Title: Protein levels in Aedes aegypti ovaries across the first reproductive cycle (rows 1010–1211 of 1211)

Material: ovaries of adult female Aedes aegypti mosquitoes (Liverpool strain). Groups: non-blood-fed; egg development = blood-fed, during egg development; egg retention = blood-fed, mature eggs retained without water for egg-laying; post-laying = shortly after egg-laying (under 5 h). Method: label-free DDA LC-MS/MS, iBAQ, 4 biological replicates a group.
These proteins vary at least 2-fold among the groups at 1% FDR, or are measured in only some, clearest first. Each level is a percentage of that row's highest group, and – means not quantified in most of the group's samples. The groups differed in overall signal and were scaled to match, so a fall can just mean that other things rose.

Gene or accession,Name,non-blood-fed,egg development,egg retention,post-laying
XP_001648454.11,"1,5-anhydro-D-fructose reductase",100,26,31,74
XP_021696388.1,serine-rich adhesin for platelets isoform X8,28,31,100,–
XP_021705515.1,protein RCC2 homolog,86,28,27,100
XP_001650574.2,huntingtin,100,–,–,24
XP_021712738.1,"ankyrin repeat, PH and SEC7 domain containing protein secG-like",100,–,–,36
XP_001657121.1,diphosphoinositol polyphosphate phosphohydrolase 1,100,44,25,69
XP_001657324.1,NIF3-like protein 1,100,43,31,25
XP_001662293.1,ribosome biogenesis regulatory protein homolog,100,97,–,22
XP_001656728.1,DNA-directed RNA polymerase II subunit RPB7,37,–,100,30
XP_001659012.2,"malate dehydrogenase, mitochondrial",46,25,48,100
XP_021695404.1,V-type proton ATPase subunit C isoform X2,34,31,39,100
XP_021693106.1,C-terminal-binding protein isoform X1,100,41,29,86
XP_001653779.1,uncharacterized protein LOC5571752,63,100,58,30
XP_001657870.2,mucin-19,27,–,100,–
XP_001661237.1,delta-aminolevulinic acid dehydratase,49,26,100,36
XP_001651840.1,acid phosphatase type 7,33,–,–,100
XP_001653395.1,anamorsin homolog,52,100,39,29
XP_021701458.1,selenoprotein H,28,100,36,39
XP_001653624.2,sentrin-specific protease 1,33,–,–,100
XP_001657344.1,V-type proton ATPase 116 kDa subunit a isoform X2,28,–,–,100
XP_001654799.1,staphylococcal nuclease domain-containing protein 1,44,100,91,48
XP_001649644.1,26S proteasome non-ATPase regulatory subunit 14,34,97,100,57
XP_001649428.2,uncharacterized protein LOC5565084,–,–,31,100
XP_021700594.1,protein bicaudal D,33,–,–,100
XP_021713011.1,uncharacterized protein LOC5570621 isoform X3,100,–,–,26
XP_021701309.1,fibrous sheath CABYR-binding protein isoform X2,36,63,100,43
XP_001662462.1,diphthine methyl ester synthase,100,27,35,26
XP_001658321.2,uncharacterized protein LOC5569090,100,37,53,50
XP_001657976.1,splicing factor U2af 38 kDa subunit,31,24,–,100
XP_021696955.1,mitochondrial import receptor subunit TOM22 homolog,100,68,26,93
XP_021703823.1,reticulon-1-A isoform X4,31,–,40,100
XP_021697939.1,FAS-associated factor 1 isoform X2,75,30,100,35
XP_001656729.1,actin-related protein 1,31,49,100,93
XP_001648596.1,ankyrin repeat and MYND domain-containing protein 2,100,29,69,42
XP_001648064.1,60S ribosomal protein L44,30,100,67,39
XP_001662954.2,replication protein A 70 kDa DNA-binding subunit,99,34,100,61
XP_001654894.1,lysosome-associated membrane glycoprotein 1,35,84,59,100
XP_021701454.1,leukotriene A-4 hydrolase isoform X3,39,34,100,52
XP_001659742.2,"28S ribosomal protein S18c, mitochondrial",100,89,–,33
XP_001648952.2,ran-binding protein 3,68,100,28,39
XP_021700254.1,profilin,44,48,100,60
XP_001660027.1,transaldolase,52,59,100,38
XP_001662512.1,nucleoside diphosphate kinase,61,96,100,43
XP_021709633.1,"troponin T, skeletal muscle isoform X5",40,36,44,100
XP_001660515.1,"ATP synthase subunit e, mitochondrial",89,68,34,100
XP_021712519.1,voltage-dependent anion-selective channel,43,67,35,100
XP_001659249.1,ubiquitin-like protein 5,100,84,29,65
XP_021694066.1,uncharacterized protein LOC5576154 isoform X3,29,100,–,71
XP_001651787.2,interleukin enhancer-binding factor 2 homolog,74,28,–,100
XP_001653696.1,40S ribosomal protein S15Aa,45,100,73,52
XP_021698346.1,microtubule-associated protein RP/EB family member 1 isoform X3,77,37,60,100
XP_021711033.1,serine protease easter,33,–,100,94
XP_001653664.1,ubiquitin fusion degradation protein 1 homolog isoform X1,100,53,37,42
XP_001658642.1,serine protease inhibitor 42Dd isoform X5,63,36,100,99
XP_021707380.1,tropomyosin-2 isoform X27,50,44,41,100
XP_001657403.1,phosphoglycerate mutase 2,94,46,85,100
XP_001659482.1,proteasome subunit beta type-1,46,74,100,54
XP_001658336.1,protein phosphatase inhibitor 2 isoform X2,90,100,40,34
XP_001657494.2,clathrin light chain isoform X1,74,100,43,50
XP_021711790.1,serine/threonine-protein kinase OSR1-like,38,37,92,100
XP_001660462.1,uncharacterized protein LOC5572523,–,88,100,26
XP_001652354.1,T-complex protein 1 subunit zeta,43,77,100,53
XP_001651510.2,exosome complex exonuclease RRP42,100,–,–,34
XP_001656820.1,40S ribosomal protein S16,46,100,72,54
XP_001647845.1,esterase AAEL000016,100,–,–,33
XP_021703523.1,glycine--tRNA ligase isoform X2,100,87,43,67
XP_001660426.1,V-type proton ATPase subunit D 1,48,37,75,100
XP_021708578.1,eukaryotic translation initiation factor 5,100,39,72,54
XP_021694880.1,phosphatidylinositol transfer protein CSR1,84,47,100,36
XP_001659715.1,eukaryotic translation initiation factor 3 subunit F,100,100,41,67
XP_021702711.1,putative ATP-dependent RNA helicase me31b,73,100,91,49
XP_021697537.1,nucleoside-triphosphatase THEP1 isoform X2,40,68,100,59
XP_001655339.1,FACT complex subunit Ssrp1,100,33,75,90
XP_021695306.1,carboxypeptidase Y-like,–,100,25,–
XP_001657043.1,multifunctional protein ADE2,45,33,100,61
XP_001652543.1,proteasome subunit beta type-4,44,86,100,66
XP_021705626.1,60S ribosomal protein L27a,37,100,65,56
XP_021706771.1,lysozyme,–,100,64,38
XP_001650977.2,basement membrane-specific heparan sulfate proteoglycan core protein,71,79,38,100
XP_001659807.1,uncharacterized protein LOC5571609,78,–,35,100
XP_001650332.1,tubulin beta chain isoform X1,35,–,39,100
XP_021710243.1,ras-related protein Rab6 isoform X2,41,79,81,100
XP_021695478.1,importin-7,100,92,83,48
XP_001657170.1,"cytochrome b-c1 complex subunit Rieske, mitochondrial isoform X1",37,100,–,65
XP_021701188.1,enolase,65,49,100,72
XP_021708404.1,uncharacterized protein LOC5575051,48,–,57,100
XP_021696819.1,ras-related protein Rac1,32,–,–,100
XP_001658202.2,ras-related GTP-binding protein A,39,–,–,100
XP_001648130.1,chromatin-remodeling complex ATPase chain Iswi,38,–,36,100
XP_021707405.1,heterogeneous nuclear ribonucleoprotein L isoform X9,36,100,55,–
XP_001659167.2,leucine-rich repeat transmembrane neuronal protein 4 isoform X1,55,100,38,74
XP_021698796.1,tRNA (guanine(37)-N1)-methyltransferase,100,90,–,38
XP_011493143.1,acidic leucine-rich nuclear phosphoprotein 32 family member B,75,100,42,66
XP_001655158.2,BRCA2-interacting transcriptional repressor EMSY,39,–,–,100
XP_001658327.1,"tRNA pseudouridine synthase A, mitochondrial",37,–,–,100
XP_001662258.1,nucleolin,52,100,–,38
XP_001662411.1,proliferation-associated protein 2G4,63,100,58,47
XP_021709029.1,V-type proton ATPase catalytic subunit A,44,80,95,100
XP_001659195.2,DIS3-like exonuclease 2,38,62,100,41
XP_001648571.1,ribose-phosphate pyrophosphokinase 1 isoform X4,100,42,65,81
XP_001659139.1,60S ribosomal protein L24,61,100,50,50
XP_001647946.2,proteasome assembly chaperone 2,100,39,63,38
XP_001649399.1,26S proteasome regulatory subunit 10B,47,70,100,54
XP_001654695.2,"histone H1, gonadal",100,34,–,52
XP_001656981.1,T-complex protein 1 subunit eta,42,66,100,47
XP_021697229.1,U1 small nuclear ribonucleoprotein 70 kDa,100,–,–,44
XP_021695012.1,46 kDa FK506-binding nuclear protein,81,100,48,44
XP_021701850.1,60S ribosomal protein L10,52,100,58,47
XP_021699452.1,S-methyl-5-thioadenosine phosphorylase,75,65,100,42
XP_001652606.1,tumor protein D54 isoform X5,57,100,47,41
XP_001662431.1,calmodulin,45,47,100,47
XP_011492944.1,60S ribosomal protein L22,49,100,61,50
XP_001656504.1,60S ribosomal protein L10a isoform X1,45,100,63,51
XP_021706324.1,glutamate--cysteine ligase,84,100,39,77
XP_001661768.1,60S ribosomal protein L27,46,100,50,62
XP_021695723.1,sulfhydryl oxidase 1,–,63,50,100
XP_021708174.1,xaa-Pro dipeptidase,40,45,100,65
XP_021697874.1,DE-cadherin,41,–,–,100
XP_001660320.1,40S ribosomal protein S18,48,100,57,49
XP_001657237.1,RNA-binding protein lark,59,39,–,100
XP_001663201.1,"cytochrome c oxidase subunit 5B, mitochondrial",57,100,76,45
XP_001657213.1,nucleoplasmin-like protein,81,100,49,54
XP_021696069.1,obscurin,100,43,42,57
XP_001650303.1,ras-related protein Rab-1A,44,63,69,100
XP_001660605.1,ATP-binding cassette sub-family E member 1,64,53,42,100
XP_001663714.2,"tryptophan--tRNA ligase, cytoplasmic",100,79,49,44
XP_001653969.1,40S ribosomal protein S9,44,100,68,51
XP_021694723.1,enhancer of rudimentary homolog,100,–,–,50
XP_021709803.1,centrosome-associated zinc finger protein CP190 isoform X3,45,45,100,77
XP_021709998.1,tropomyosin-1,48,60,46,100
XP_001654420.1,polyadenylate-binding protein,51,100,80,49
XP_001656757.2,60 kDa SS-A/Ro ribonucleoprotein homolog,100,78,47,54
XP_021701299.1,serine protease inhibitor 28Dc,–,47,100,–
XP_001652207.1,60S ribosomal protein L18a,54,100,62,48
XP_001653792.1,protein l(2)37Cc,68,46,100,90
XP_001655853.1,26S proteasome regulatory subunit 4,49,71,100,55
XP_021706173.1,protein farnesyltransferase/geranylgeranyltransferase type-1 subunit alpha,100,51,49,59
XP_021700741.1,cholinesterase,–,–,100,41
XP_021700543.1,RNA-binding protein with serine-rich domain 1-A-like,100,–,–,41
XP_001649893.1,uncharacterized protein C45G9.7,45,–,37,100
XP_021712433.1,WW domain-binding protein 2-like,100,–,–,39
XP_021696259.1,60S ribosomal protein L14,50,100,54,56
XP_001648935.2,general odorant-binding protein 99b,–,29,100,–
XP_001663461.1,calcyclin-binding protein,100,–,–,44
XP_021706593.1,rRNA-processing protein FYV7-like,94,100,–,33
XP_021701460.1,tRNA (adenine(58)-N(1))-methyltransferase non-catalytic subunit TRM6,100,–,–,48
XP_001652677.1,heat shock protein 67B2,–,–,100,69
XP_001659394.1,uncharacterized protein LOC5570879,–,–,43,100
XP_021709504.1,guanine nucleotide-binding protein subunit gamma-1,50,–,–,100
XP_001652766.1,myosin-2 essential light chain isoform X1,–,–,38,100
XP_001657727.1,"NADH dehydrogenase [ubiquinone] 1 beta subcomplex subunit 8, mitochondrial",44,–,–,100
XP_001658963.1,tRNA (adenine(58)-N(1))-methyltransferase catalytic subunit TRMT61A,100,–,–,72
XP_001649686.1,"DNA-directed RNA polymerases I, II, and III subunit RPABC5",100,–,–,57
XP_021707683.1,cytochrome b-c1 complex subunit 8,57,–,–,100
XP_021712764.1,CAR1 transcription factor-like,100,73,–,50
XP_001653370.1,transcription elongation factor S-II isoform X2,100,54,–,64
XP_021695452.1,ubiquitin-related modifier 1 homolog isoform X1,100,85,–,49
XP_021703810.1,CUGBP Elav-like family member 2 isoform X2,100,–,–,57
XP_001656855.2,uncharacterized protein LOC5578211,–,77,100,–
XP_001654135.1,protein-lysine N-methyltransferase CG9154,68,–,–,100
XP_001649597.1,RING-box protein 1A isoform X2,74,–,100,49
XP_021701852.1,protein held out wings,100,58,–,82
XP_001659681.1,uncharacterized protein LOC5571429,74,–,–,100
XP_001650495.1,"39S ribosomal protein L42, mitochondrial",100,66,–,52
XP_021710716.1,mitochondrial intermembrane space import and assembly protein 40,100,–,–,81
XP_021708900.1,nucleolysin TIAR,74,–,–,100
XP_001657464.1,calcium channel flower isoform X1,89,100,–,73
XP_001648168.1,E3 ubiquitin-protein ligase TRIM37,92,–,–,100
XP_001663425.2,protein SDE2 homolog,–,100,67,–
XP_021697123.1,cuticle protein 16.5-like,91,100,–,70
XP_001657974.1,aurora kinase B,–,–,75,100
XP_021703913.1,guanine nucleotide exchange factor MSS4 homolog,100,88,–,74
XP_001655445.1,MICOS complex subunit Mic10,85,–,–,100
XP_011493702.1,charged multivesicular body protein 1b-2,100,–,–,87
XP_001651375.2,uncharacterized protein LOC5566962,–,100,95,–
XP_001650672.2,snurportin-1,–,99,100,–
XP_001661225.1,tryptase isoform X1,–,100,100,–
XP_001661703.2,general odorant-binding protein 67,–,–,100,100
XP_001649286.1,cyclin-dependent kinases regulatory subunit,–,–,100,–
XP_001649729.1,peptidyl-prolyl cis-trans isomerase-like 3,100,–,–,–
XP_001658126.1,"phosphoglycolate phosphatase 1B, chloroplastic",–,–,100,–
XP_021696090.1,GTP cyclohydrolase 1 isoform X2,–,–,100,–
XP_001649339.1,uncharacterized protein LOC5564989,–,–,–,100
XP_021695232.1,non-classical arabinogalactan protein 31-like,–,–,100,–
XP_021709553.1,uncharacterized protein LOC5571088 isoform X2,–,–,100,–
XP_021703344.1,cathepsin L1 isoform X2,–,–,100,–
XP_001647607.2,probable chitinase 10,–,100,–,–
XP_021703594.1,uncharacterized protein LOC5572076,–,100,–,–
XP_001651310.2,general odorant-binding protein 45-like,–,–,100,–
XP_001653411.2,microtubule-associated protein RP/EB family member 1,–,–,100,–
XP_001661201.1,protein OPI10 homolog,100,–,–,–
XP_001648366.2,aladin,–,–,100,–
XP_021710784.1,uncharacterized protein LOC5567939,–,–,100,–
XP_021700531.1,aquaporin AQPAe.a isoform X2,–,–,–,100
XP_001653420.2,uncharacterized protein LOC5570953,–,100,–,–
XP_021710821.1,chaoptin,–,–,–,100
XP_001649879.1,uncharacterized protein LOC5565525,–,–,100,–
XP_001661124.2,general odorant-binding protein 45-like,–,–,100,–
XP_021706414.1,"cathepsin M, partial",–,–,100,–
XP_021698339.1,tubulin alpha-8 chain-like,–,–,100,–
XP_021695534.1,protein henna isoform X1,–,–,100,–
XP_021707836.1,uncharacterized protein LOC110678789,–,–,100,–